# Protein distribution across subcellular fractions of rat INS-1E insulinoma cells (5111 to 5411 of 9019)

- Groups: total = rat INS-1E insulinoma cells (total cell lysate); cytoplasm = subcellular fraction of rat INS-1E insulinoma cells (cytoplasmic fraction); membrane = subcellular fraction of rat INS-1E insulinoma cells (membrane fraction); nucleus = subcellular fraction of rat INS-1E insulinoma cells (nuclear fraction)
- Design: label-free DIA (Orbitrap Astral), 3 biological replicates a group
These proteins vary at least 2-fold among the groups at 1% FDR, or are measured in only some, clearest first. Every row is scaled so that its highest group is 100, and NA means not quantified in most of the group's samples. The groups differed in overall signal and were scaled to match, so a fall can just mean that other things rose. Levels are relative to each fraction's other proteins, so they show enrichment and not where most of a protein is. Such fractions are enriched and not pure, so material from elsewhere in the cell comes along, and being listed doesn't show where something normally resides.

| gene | name | total | cytoplasm | membrane | nucleus |
| --- | --- | --- | --- | --- | --- |
| Ifi35 | Interferon-induced protein 35 | 39 | 79 | 11 | 100 |
| Skp1 | S-phase kinase-associated protein 1 | 28 | 100 | 10 | 35 |
| Pex5 | Peroxisomal targeting signal 1 receptor | 38 | 100 | 14 | 36 |
| Espn | Espin | 26 | 100 | 10 | NA |
| Max | Protein max | 13 | 16 | 100 | 96 |
| Pola2 | DNA polymerase alpha subunit B | 62 | 100 | 27 | 20 |
| Cpeb4 | Cytoplasmic polyadenylation element binding protein 4 | 26 | 16 | 25 | 100 |
| Ipp | Intracisternal A particle-promoted polypeptide | 42 | 100 | 15 | 29 |
| Pdk2 | [Pyruvate dehydrogenase (acetyl-transferring)] kinase isozyme 2, mitochondrial | 40 | NA | 100 | 21 |
| Fgd6 | FYVE, RhoGEF and PH domain containing 6 | 54 | 100 | 27 | 19 |
| Marf1 | Meiosis regulator and mRNA stability factor 1 | 31 | 21 | 33 | 100 |
| Gnb5 | Guanine nucleotide-binding protein subunit beta-5 | 26 | 20 | 17 | 100 |
| Wnk4 | Serine/threonine-protein kinase WNK4 | 34 | 100 | 11 | NA |
| Sec11c | Signal peptidase complex catalytic subunit SEC11C | 45 | NA | 100 | 26 |
| Gpn1 | GPN-loop GTPase | 52 | 100 | NA | 13 |
| Becn1 | Beclin-1 | 46 | 100 | 39 | 16 |
| Ctu2 | Cytoplasmic tRNA 2-thiolation protein 2 | 36 | 100 | NA | 17 |
| Ube2g2 | Ubiquitin-conjugating enzyme E2G 2 | 21 | NA | 100 | 15 |
| Rbfox1 | RNA binding protein fox-1 homolog 1 | 8 | NA | 19 | 100 |
| Zfp711 | Zinc finger protein 711 | 21 | NA | 11 | 100 |
| Golph3 | Golgi phosphoprotein 3 | 78 | 14 | 100 | 25 |
| Anxa2 | Annexin A2 | 34 | 100 | 9 | 17 |
| Kdm1b | [histone-H3]-N(6),N(6)-dimethyl-L-lysine(4) FAD-dependent demethylase | 49 | 17 | 100 | 88 |
| Rev1 | DNA repair protein REV1 | 17 | NA | 24 | 100 |
| Pgs1 | CDP-diacylglycerol--glycerol-3-phosphate 3-phosphatidyltransferase | 38 | NA | 100 | 24 |
| Uaca | Uveal autoantigen with coiled-coil domains and ankyrin repeats | 26 | 22 | 30 | 100 |
| Uros | Uroporphyrinogen III synthase | 30 | 100 | 10 | NA |
| Zbtb47 | Zinc finger and BTB domain containing 47 | 29 | 20 | 34 | 100 |
| Rufy1 | RUN and FYVE domain-containing protein 1 | 80 | 61 | 100 | 20 |
| Uso1 | General vesicular transport factor p115 | 58 | 100 | 44 | 19 |
| Nlk | Serine/threonine-protein kinase NLK | 52 | 66 | 22 | 100 |
| Slc35d2 | Solute carrier family 35 member D2 | 11 | NA | 100 | 14 |
| Sap30bp | SAP30 binding protein | 28 | 17 | 16 | 100 |
| Guf1 | GTP binding elongation factor GUF1 | 36 | NA | 100 | 24 |
| Naa40 | N-alpha-acetyltransferase 40 | 23 | 78 | 19 | 100 |
| Gata3 | GATA binding protein 3 | 14 | NA | 14 | 100 |
| Ckap5 | Cytoskeleton-associated protein 5 | 68 | 96 | 100 | 22 |
| Nova1 | NOVA alternative splicing regulator 1 | 21 | 17 | 16 | 100 |
| Ndufaf7 | Protein arginine methyltransferase NDUFAF7 | 41 | 8 | 100 | 36 |
| Glp1r | Glucagon-like peptide 1 receptor | 46 | NA | 100 | 22 |
| Igfbp4 | Insulin-like growth factor-binding protein 4 | 35 | 9 | 100 | 16 |
| Slc35a1 | Solute carrier family 35 member A1 | 42 | NA | 100 | 24 |
| Fbxo46 | F-box only protein 46 | 26 | 24 | 16 | 100 |
| Armc8 | Armadillo repeat-containing protein 8 | 50 | 100 | 24 | 20 |
| Hspa2 | Heat shock-related 70 kDa protein 2 | 44 | 100 | 22 | 38 |
| Stim2 | Stromal interaction molecule 2 | 36 | NA | 100 | 25 |
| Lipe | Hormone-sensitive lipase | 42 | 100 | 17 | NA |
| Cenpn | Centromere protein N | 16 | NA | NA | 100 |
| Wdr59 | WD repeat domain 59 | 27 | 20 | 32 | 100 |
| Uhmk1 | Serine/threonine-protein kinase Kist | 12 | NA | 20 | 100 |
| Haus4 | HAUS augmin-like complex, subunit 4 | 56 | 100 | 16 | 56 |
| Timeless | Timeless circadian regulator | 51 | 100 | 23 | 23 |
| Hsc70-ps1 | Heat shock cognate protein 70, pseudogene 1 | 42 | 100 | 21 | 44 |
| Dcaf7 | DDB1- and CUL4-associated factor 7 | 36 | 53 | 18 | 100 |
| Rasa3 | Ras GTPase-activating protein 3 | 27 | 100 | 25 | 25 |
| Fbrs | Fibrosin | 30 | 17 | 62 | 100 |
| Nol11 | Nucleolar protein 11 | 27 | 17 | 30 | 100 |
| Slc22a15 | Solute carrier family 22, member 15 | 37 | NA | 100 | 20 |
| Troap | Trophinin associated protein | 18 | 19 | 30 | 100 |
| Adarb2 | Double-stranded RNA-specific editase B2 | 11 | NA | 20 | 100 |
| Mpdz | Multiple PDZ domain protein | 32 | 19 | 58 | 100 |
| Snx19 | Sorting nexin-19 | 38 | NA | 100 | 20 |
| Ankrd27 | Ankyrin repeat domain 27 | 37 | 17 | 100 | 31 |
| Cbx7 | Chromobox 7 | 16 | NA | 22 | 100 |
| Gpc6 | Glypican 6 | 20 | NA | 15 | 100 |
| Mt-atp6 | ATP synthase F(0) complex subunit a | 25 | NA | 100 | 12 |
| Kcnb1 | Potassium voltage-gated channel subfamily B member 1 | 21 | NA | 19 | 100 |
| N4bp2l1 | NEDD4 binding protein 2-like 1 | 16 | NA | 14 | 100 |
| Usp31 | ubiquitinyl hydrolase 1 | 33 | 18 | 42 | 100 |
| Trappc14 | Trafficking protein particle complex subunit 14 | 27 | 20 | 36 | 100 |
| Klhdc10 | Kelch domain-containing protein 10 | 49 | 100 | 18 | 37 |
| Slc25a22 | Mitochondrial glutamate carrier 1 | 32 | NA | 100 | 24 |
| Fitm2 | Fat storage-inducing transmembrane protein 2 | 31 | NA | 100 | 19 |
| Tmem41b | Transmembrane protein 41B | 30 | NA | 100 | 15 |
| Atat1 | Alpha-tubulin N-acetyltransferase 1 | 58 | 100 | 16 | 38 |
| Eif2s2 | Eukaryotic translation initiation factor 2 subunit 2 | 51 | 94 | 100 | 21 |
| Cltc | Clathrin heavy chain | 28 | 36 | 16 | 100 |
| Eme1 | Structure-specific endonuclease subunit EME1 | 15 | NA | 34 | 100 |
| Arfgef3 | ARFGEF family member 3 | 67 | 74 | 100 | 21 |
| Tbc1d25 | TBC1 domain family, member 25 | 43 | 100 | 16 | NA |
| Uvrag | UV radiation resistance associated | 54 | 100 | 35 | 23 |
| Ksr2 | Kinase suppressor of ras 2 | 41 | 100 | 19 | 27 |
| Pih1d1 | PIH1 domain-containing protein 1 | 53 | 100 | 37 | 21 |
| Nuak1 | non-specific serine/threonine protein kinase | 12 | NA | 13 | 100 |
| Rab8a | Ras-related protein Rab-8A | 53 | 24 | 100 | 45 |
| Tpcn1 | Two pore calcium channel protein 1 | 21 | NA | 47 | 100 |
| Kansl2 | KAT8 regulatory NSL complex subunit 2 | 39 | 18 | 81 | 100 |
| Fam91a1 | Fam91a1 protein | 45 | 35 | 100 | 21 |
| Dtnb | Dystrobrevin | 22 | NA | 30 | 100 |
| Jrk | Jrk helix-turn-helix protein | 23 | 20 | 24 | 100 |
| Lmln | Leishmanolysin-like peptidase | 20 | NA | 34 | 100 |
| Igtp | Interferon gamma induced GTPase | 41 | NA | 100 | 14 |
| Dlg4 | Disks large homolog 4 | 59 | 100 | 20 | 44 |
| Pag1 | Phosphoprotein associated with glycosphingolipid-enriched microdomains 1 | 10 | NA | 18 | 100 |
| Slc2a13 | Proton myo-inositol cotransporter | 42 | NA | 100 | 19 |
| Micall1 | MICAL-like protein 1 | 28 | 100 | 8 | NA |
| Hmgcr | 3-hydroxy-3-methylglutaryl-coenzyme A reductase | 35 | NA | 100 | 20 |
| Rasal1 | RAS protein activator like 1 | 36 | 100 | 12 | NA |
| Atp6v1h | V-type proton ATPase subunit H | 30 | 58 | 18 | 100 |
| Clybl | Citramalyl-CoA lyase, mitochondrial | 61 | NA | 100 | 23 |
| Mvb12b | Multivesicular body subunit 12B | 44 | 100 | NA | 19 |
| Sgms1 | Phosphatidylcholine:ceramide cholinephosphotransferase 1 | 33 | NA | 100 | 20 |
| Cds2 | Phosphatidate cytidylyltransferase 2 | 36 | NA | 100 | 19 |
| Zfp623 | Zinc finger protein 623 | 16 | 28 | 31 | 100 |
| Puf60 | Poly(U)-binding-splicing factor PUF60 | 30 | 18 | 47 | 100 |
| Ppil3 | Peptidyl-prolyl cis-trans isomerase-like 3 | 24 | 18 | 20 | 100 |
| Ect2 | Protein ECT2 | 49 | 22 | 100 | 31 |
| Gigyf2 | GRB10 interacting GYF protein 2 | 53 | 22 | 92 | 100 |
| Cdk2 | Cyclin-dependent kinase 2 | 53 | 100 | 26 | 21 |
| Ppil2 | Peptidylprolyl isomerase like 2 | 36 | 17 | 55 | 100 |
| Lats1 | non-specific serine/threonine protein kinase | 49 | 100 | 19 | 19 |
| Stxbp3 | Syntaxin binding protein 3 | 50 | 18 | 100 | 98 |
| Sgsm1 | Small G protein signaling modulator 1 | 51 | 18 | 100 | 55 |
| Tpm1 | Tropomyosin alpha-1 chain | 28 | 34 | 17 | 100 |
| Asb3 | Ankyrin repeat and SOCS box-containing 3 | 51 | 100 | 35 | 14 |
| Xpnpep3 | Xaa-Pro aminopeptidase 3 | 56 | NA | 100 | 29 |
| Rfx3 | Transcription factor RFX3 | 26 | 17 | 33 | 100 |
| Cdyl | Chromodomain Y-like | 19 | 20 | 37 | 100 |
| Fam222b | Family with sequence similarity 222, member B | 57 | 100 | NA | 11 |
| Epb41l2 | Erythrocyte membrane protein band 4.1-like 2 | 32 | 22 | 42 | 100 |
| Mt3 | Metallothionein-3 | 8 | 100 | NA | NA |
| Rpl30 | Large ribosomal subunit protein eL30 | 36 | 16 | 35 | 100 |
| Asb13 | Ankyrin repeat and SOCS box-containing 13 | 32 | 100 | NA | 7 |
| Svbp | Small vasohibin-binding protein | 17 | 100 | NA | NA |
| Entpd7 | Ectonucleoside triphosphate diphosphohydrolase 7 | 32 | NA | 100 | 24 |
| Thap11 | THAP domain-containing protein 11 | 45 | 18 | 100 | 42 |
| Stk16 | Serine/threonine-protein kinase 16 | 32 | 16 | 49 | 100 |
| Vwa8 | von Willebrand factor A domain-containing protein 8 | 35 | NA | 100 | 26 |
| Wdr43 | WD repeat domain 43 | 31 | 22 | 38 | 100 |
| Zfp964 | Zinc finger protein 964 | 10 | NA | NA | 100 |
| Emc1 | ER membrane protein complex subunit 1 | 37 | NA | 100 | 27 |
| Xpr1 | Solute carrier family 53 member 1 | 20 | NA | 24 | 100 |
| Ufm1 | Ubiquitin-fold modifier 1 | 26 | 100 | 20 | 20 |
| Cdk17 | Cyclin-dependent kinase 17 | 27 | 20 | 41 | 100 |
| Rpl23al1 | Large ribosomal subunit protein uL23 | 27 | 18 | 43 | 100 |
| Ice2 | Interactor of little elongation complex ELL subunit 2 | 15 | 100 | NA | NA |
| Rtl5 | Retrotransposon Gag like 5 | 16 | NA | 27 | 100 |
| Adgrl1 | Adhesion G protein-coupled receptor L1 | 65 | 17 | 96 | 100 |
| Tmem175 | Endosomal/lysosomal proton channel TMEM175 | 44 | NA | 100 | 15 |
| C5h1orf122 | Similar to human chromosome 1 open reading frame 122 | 56 | 52 | 100 | 14 |
| Map2k7 | Dual specificity mitogen-activated protein kinase kinase 7 | 62 | 100 | 16 | 25 |
| Zc3h7b | Zinc finger CCCH-type containing 7B | 43 | 18 | 100 | 28 |
| Fam151a | Protein FAM151A | 29 | NA | 18 | 100 |
| Rab33b | small monomeric GTPase | 41 | 17 | 100 | 32 |
| Chek1 | Serine/threonine-protein kinase Chk1 | 54 | 100 | 16 | 18 |
| Ccsap | Centriole, cilia and spindle-associated protein | 17 | NA | 16 | 100 |
| Mrpl49 | Large ribosomal subunit protein mL49 | 36 | NA | 100 | 17 |
| Trmt2a | tRNA (uracil-5-)-methyltransferase homolog A | 63 | 79 | 100 | 22 |
| Cep350 | Centrosomal protein 350 | 21 | 23 | 24 | 100 |
| Nisch | Nischarin | 44 | 100 | 22 | 28 |
| Foxk1 | Forkhead box protein K1 | 48 | 100 | 39 | 21 |
| Mtus1 | Growth factor inhibitor | 20 | 20 | 35 | 100 |
| Ercc2 | DNA 5'-3' helicase | 32 | 20 | 55 | 100 |
| Pcp4l1 | Purkinje cell protein 4-like 1 | 18 | 100 | NA | NA |
| Etv1 | ETS variant transcription factor 1 | 65 | 100 | 16 | 72 |
| Cwf19l1 | CWF19-like protein 1 | 60 | 100 | 55 | 23 |
| Cnksr3 | Connector enhancer of kinase suppressor of ras 3 | 30 | 22 | 27 | 100 |
| Rpl17 | Large ribosomal subunit protein uL22 | 24 | 19 | 32 | 100 |
| Pno1 | RNA-binding protein PNO1 | 23 | 43 | 19 | 100 |
| Zfp827 | Zinc finger protein 827 | 33 | 24 | 66 | 100 |
| Rufy2 | RUN and FYVE domain containing 2 | 67 | 64 | 100 | 19 |
| Dnajb6 | DnaJ homolog subfamily B member 6 | 57 | 93 | 21 | 100 |
| Kat2a | Histone acetyltransferase | 48 | 16 | 100 | 59 |
| Hspa8 | Heat shock cognate 71 kDa protein | 41 | 100 | 18 | 36 |
| Epb41l4a | Erythrocyte membrane protein band 4.1 like 4A | 19 | 16 | 40 | 100 |
| ENSRNOG00000068816 | Large ribosomal subunit protein mL50 | 16 | NA | 100 | 21 |
| Mtrf1l | Peptide chain release factor 1-like, mitochondrial | 48 | NA | 100 | 23 |
| Fstl5 | Follistatin-like 5 | 28 | NA | 40 | 100 |
| Stk11 | Serine/threonine-protein kinase STK11 | 61 | 100 | 19 | 25 |
| Sapcd2 | Suppressor APC domain containing 2 | 43 | 100 | 18 | 40 |
| Supt6h | Transcription elongation factor SPT6 | 32 | 19 | 28 | 100 |
| Mterf1 | Transcription termination factor 1, mitochondrial | 20 | NA | 42 | 100 |
| Lman2l | Lectin, mannose-binding 2-like | 44 | NA | 100 | 27 |
| Chn3 | Chimaerin | 36 | 100 | 15 | NA |
| Fbxw5 | F-box/WD repeat-containing protein 5 | 42 | 100 | NA | 11 |
| Tmem186 | Transmembrane protein 186 | 20 | NA | 57 | 100 |
| Hdgfl2 | Hepatoma-derived growth factor-related protein 2 | 20 | 21 | 67 | 100 |
| Capzb | F-actin-capping protein subunit beta | 45 | 100 | 19 | 51 |
| Rabif | Guanine nucleotide exchange factor MSS4 | 47 | 100 | NA | 11 |
| Cd1d | Antigen-presenting glycoprotein CD1d | 69 | 16 | 100 | 62 |
| Ncbp2as2 | NCBP2 antisense 2 (head to head) | 45 | NA | 100 | 18 |
| Cyc1 | Cytochrome c-1 | 23 | NA | 29 | 100 |
| Hsd17b7 | 3-keto-steroid reductase/17-beta-hydroxysteroid dehydrogenase 7 | 40 | NA | 100 | 17 |
| Slirp | SRA stem-loop-interacting RNA-binding protein, mitochondrial | 48 | NA | 100 | 15 |
| Srp72 | Signal recognition particle subunit SRP72 | 43 | 20 | 100 | 26 |
| Kdm4b | [histone H3]-trimethyl-L-lysine(9) demethylase | 40 | 17 | 78 | 100 |
| Gdap2 | Ganglioside-induced differentiation-associated-protein 2 | 48 | 19 | 100 | 26 |
| Nit1 | Deaminated glutathione amidase | 17 | 100 | 16 | NA |
| Dynlt3 | Dynein light chain Tctex-type 3 | 39 | 100 | 13 | 35 |
| Wac | WW domain-containing adaptor with coiled-coil | 46 | 27 | 100 | 18 |
| Stt3b | dolichyl-diphosphooligosaccharide--protein glycotransferase | 38 | NA | 100 | 26 |
| Mlkl | Mixed lineage kinase domain-like protein | 23 | 100 | NA | NA |
| Tirap | Toll/interleukin-1 receptor domain-containing adapter protein | 46 | 100 | 10 | NA |
| Shc1 | SHC-transforming protein 1 | 54 | 100 | 18 | 43 |
| Phf23 | PHD finger protein 23 | 36 | 18 | 100 | 84 |
| Zbtb20 | Zinc finger and BTB domain containing 20 | 24 | NA | 28 | 100 |
| Zscan25 | Zinc finger and SCAN domain containing 25 | 21 | NA | 15 | 100 |
| Pdlim4 | PDZ and LIM domain protein 4 | 55 | 77 | 14 | 100 |
| Lias | Lipoyl synthase, mitochondrial | 36 | NA | 100 | 21 |
| Dnajc25 | DnaJ homolog subfamily C member 25 | 33 | NA | 100 | 22 |
| Sult2b1 | Sulfotransferase 2B1 | 34 | 100 | NA | 6 |
| Myo16 | Unconventional myosin-XVI | 43 | 100 | 5 | 9 |
| Rbck1 | RanBP-type and C3HC4-type zinc finger-containing protein 1 | 45 | 100 | NA | 18 |
| Pex16 | Peroxisomal membrane protein PEX16 | 36 | NA | 100 | 20 |
| Vgll4 | Vestigial like 4 (Drosophila) | 33 | 100 | 18 | 13 |
| Foxj3 | Forkhead box J3 | 64 | 100 | 58 | 17 |
| Wdr5 | WD repeat-containing protein 5 | 51 | 21 | 85 | 100 |
| Mcoln1 | Mucolipin TRP cation channel 1 | 29 | 10 | 100 | 48 |
| Polr2i | DNA-directed RNA polymerase subunit | 40 | 19 | 15 | 100 |
| Bicra | BRD4 interacting chromatin remodeling complex associated protein | 19 | NA | 36 | 100 |
| Kbtbd11 | Kelch repeat and BTB domain containing 11 | 42 | 89 | 19 | 100 |
| Atp5pf | ATP synthase peripheral stalk subunit F6, mitochondrial | 18 | NA | 100 | 18 |
| Fam8a1 | Family with sequence similarity 8, member A1 | 33 | NA | 100 | 27 |
| Elovl5 | Very long chain fatty acid elongase 5 | 41 | NA | 100 | 19 |
| Kctd17 | Potassium channel tetramerization domain containing 17 | 47 | 100 | 16 | 34 |
| Cblb | E3 ubiquitin-protein ligase CBL | 56 | 100 | 16 | 24 |
| Metap1 | Methionine aminopeptidase | 34 | 100 | 22 | 58 |
| Dlgap2 | Disks large-associated protein 2 | 19 | 13 | 31 | 100 |
| Trappc3 | Trafficking protein particle complex subunit 3 | 39 | 100 | 24 | 21 |
| Gpank1 | G patch domain and ankyrin repeats 1 | 16 | NA | NA | 100 |
| Krcc1 | Lysine-rich coiled-coil protein 1 | 17 | NA | 25 | 100 |
| Zfp710 | Zinc finger protein 710 | 13 | NA | 13 | 100 |
| Znf689 | Zinc finger protein 689 | 14 | 23 | 12 | 100 |
| Fyco1 | FYVE and coiled-coil domain-containing protein 1 | 46 | 100 | 18 | 18 |
| Upf2 | Regulator of nonsense transcripts 2 | 51 | 56 | 100 | 21 |
| Triqk | Triple QxxK/R motif-containing protein | 30 | NA | 100 | 18 |
| Ndel1 | Nuclear distribution protein nudE-like 1 | 22 | 22 | 24 | 100 |
| Pcgf5 | Polycomb group RING finger protein 5 | 35 | 17 | 68 | 100 |
| Ccdc66 | Coiled-coil domain containing 66 | 26 | 16 | 29 | 100 |
| Fastkd5 | FAST kinase domains 5 | 33 | NA | 100 | 22 |
| Prdm10 | PR domain zinc finger protein 10 | 23 | 19 | 41 | 100 |
| Osbpl5 | Oxysterol-binding protein | 20 | NA | 37 | 100 |
| Gm2a | Ganglioside GM2 activator | 55 | 9 | 100 | 11 |
| Tmem143 | Transmembrane protein 143 | 17 | 23 | 29 | 100 |
| Trim25 | E3 ubiquitin/ISG15 ligase TRIM25 | 63 | 59 | 100 | 21 |
| Mastl | Serine/threonine-protein kinase greatwall | 59 | 100 | 10 | 14 |
| Prlr | Prolactin receptor | 62 | 17 | 100 | 44 |
| Pcbp1 | Poly(rC) binding protein 1 | 57 | 100 | 21 | 67 |
| Zdhhc7 | Palmitoyltransferase ZDHHC7 | 36 | NA | 100 | 15 |
| Gigyf1 | GRB10 interacting GYF protein 1 | 45 | 49 | 20 | 100 |
| Espl1 | separase | 41 | 100 | 26 | 21 |
| Commd5 | COMM domain-containing protein 5 | 53 | 26 | 100 | 19 |
| Chrac1 | Chromatin accessibility complex subunit 1 | 47 | 100 | 20 | 19 |
| Dus1l | tRNA-dihydrouridine(16/17) synthase | 43 | 100 | 21 | 24 |
| Snupn | Snurportin-1 | 36 | 100 | 12 | 20 |
| Pdlim5 | PDZ and LIM domain 5 | 33 | 100 | 15 | 58 |
| Gmeb2 | Glucocorticoid modulatory element-binding protein 2 | 64 | 23 | 100 | 50 |
| Tsc22d1 | TSC22 domain family protein 1 | 14 | 100 | NA | NA |
| Cdh6 | Cadherin-6 | 16 | NA | 21 | 100 |
| Tbc1d20 | TBC1 domain family, member 20 | 34 | NA | 100 | 21 |
| Mex3d | Mex-3 RNA binding family member D | 65 | 100 | 22 | 19 |
| Zfyve27 | Protrudin | 55 | NA | 100 | 18 |
| Mtg1 | Mitochondrial GTPase 1 | 33 | NA | 100 | 25 |
| Capza1 | F-actin-capping protein subunit alpha-1 | 41 | 100 | 19 | 54 |
| Bub3 | BUB3 mitotic checkpoint protein | 38 | 22 | 100 | 23 |
| Aftph | Aftiphilin | 41 | 100 | 18 | 46 |
| Nudt8 | Nudix hydrolase 8 | 38 | NA | 100 | 18 |
| Tstd3 | Thiosulfate sulfurtransferase like domain containing 3 | 69 | NA | 100 | 13 |
| Man1a2 | alpha-1,2-Mannosidase | 40 | 7 | 100 | 41 |
| Taf13 | Transcription initiation factor TFIID subunit 13 | 27 | 12 | 49 | 100 |
| Lgi2 | Leucine-rich repeat LGI family, member 2 | 23 | NA | 33 | 100 |
| Zfand2b | AN1-type zinc finger protein 2B | 97 | 100 | 14 | 15 |
| Uvssa | UV-stimulated scaffold protein A | 42 | 17 | 57 | 100 |
| Plpp6 | Polyisoprenoid diphosphate/phosphate phosphohydrolase PLPP6 | 49 | NA | 100 | 27 |
| Lrrfip1 | LRR binding FLII interacting protein 1 | 21 | 100 | 23 | 45 |
| Haus8 | HAUS augmin-like complex subunit 8 | 39 | 100 | 19 | 28 |
| Tesc | Calcineurin B homologous protein 3 | 37 | 100 | 13 | 25 |
| Ppp1cc | Serine/threonine-protein phosphatase PP1-gamma catalytic subunit | 24 | 44 | 19 | 100 |
| AABR07043897.1 | WW domain-containing oxidoreductase | 38 | NA | 100 | 19 |
| Naa30 | N-alpha-acetyltransferase 30 | 91 | 100 | 79 | 22 |
| Retreg2 | Reticulophagy regulator family member 2 | 56 | NA | 100 | 17 |
| Blnk | B-cell linker protein | 40 | 100 | 13 | 95 |
| Nthl1 | Endonuclease III-like protein 1 | 15 | NA | 21 | 100 |
| Smg9 | Nonsense-mediated mRNA decay factor SMG9 | 57 | 100 | 61 | 21 |
| Wdr11 | WD repeat domain 11 | 44 | 36 | 100 | 21 |
| Tmc4 | Voltage-gated chloride channel TMC4 | 36 | NA | 100 | 22 |
| Sec24b | SEC24 homolog B, COPII coat complex component | 51 | 100 | 21 | 71 |
| Bcl2l14 | Apoptosis facilitator Bcl-2-like protein 14 | 48 | 100 | 14 | 28 |
| Rnaseh2c | Ribonuclease H2, subunit C | 64 | 100 | 12 | NA |
| Mmaa | Metabolism of cobalamin associated A | 36 | NA | 100 | 22 |
| Prorp | Mitochondrial ribonuclease P catalytic subunit | 34 | NA | 100 | 19 |
| Sirt5 | NAD-dependent protein deacylase sirtuin-5, mitochondrial | 53 | 100 | 33 | 22 |
| Prkx | Protein kinase cAMP-dependent X-linked catalytic subunit | 48 | 100 | 15 | 21 |
| Ebp | 3-beta-hydroxysteroid-Delta(8),Delta(7)-isomerase | 43 | NA | 100 | 19 |
| Tada1 | Transcriptional adapter 1 | 42 | 20 | 100 | 33 |
| Xpa | XPA, DNA damage recognition and repair factor | 64 | 100 | 65 | 16 |
| Abcd1 | ATP-binding cassette sub-family D member 1 | 36 | NA | 100 | 20 |
| Arhgef28 | Rho guanine nucleotide exchange factor 28 | 36 | 100 | 15 | 28 |
| Cox7a2l | Cytochrome c oxidase subunit 7A2-like, mitochondrial | 25 | NA | 22 | 100 |
| Mllt3 | MLLT3, super elongation complex subunit | 22 | NA | 46 | 100 |
| Wdfy1 | WD repeat and FYVE domain-containing protein 1 | 90 | 18 | 100 | 57 |
| AABR07009105.1 | Uncharacterized protein | 14 | NA | NA | 100 |
| Tmem245 | Transmembrane protein 245 | 57 | NA | 100 | 22 |
| Ptprt | protein-tyrosine-phosphatase | 48 | 15 | 79 | 100 |
| Cdk20 | Cyclin-dependent kinase 20 | 50 | 100 | 12 | 15 |
| Abtb2 | Ankyrin repeat and BTB/POZ domain-containing protein 2 | 14 | 39 | NA | 100 |
| Satb2 | DNA-binding protein SATB | 12 | NA | NA | 100 |
| Prkaa2 | 5'-AMP-activated protein kinase catalytic subunit alpha-2 | 67 | 100 | 19 | 24 |
| Coq10a | Coenzyme Q-binding protein COQ10 homolog B, mitochondrial | 47 | NA | 100 | 19 |
| Ranbp9 | RAN binding protein 9 | 50 | 100 | 25 | 23 |
| Dclre1a | DNA cross-link repair 1A protein | 18 | NA | 20 | 100 |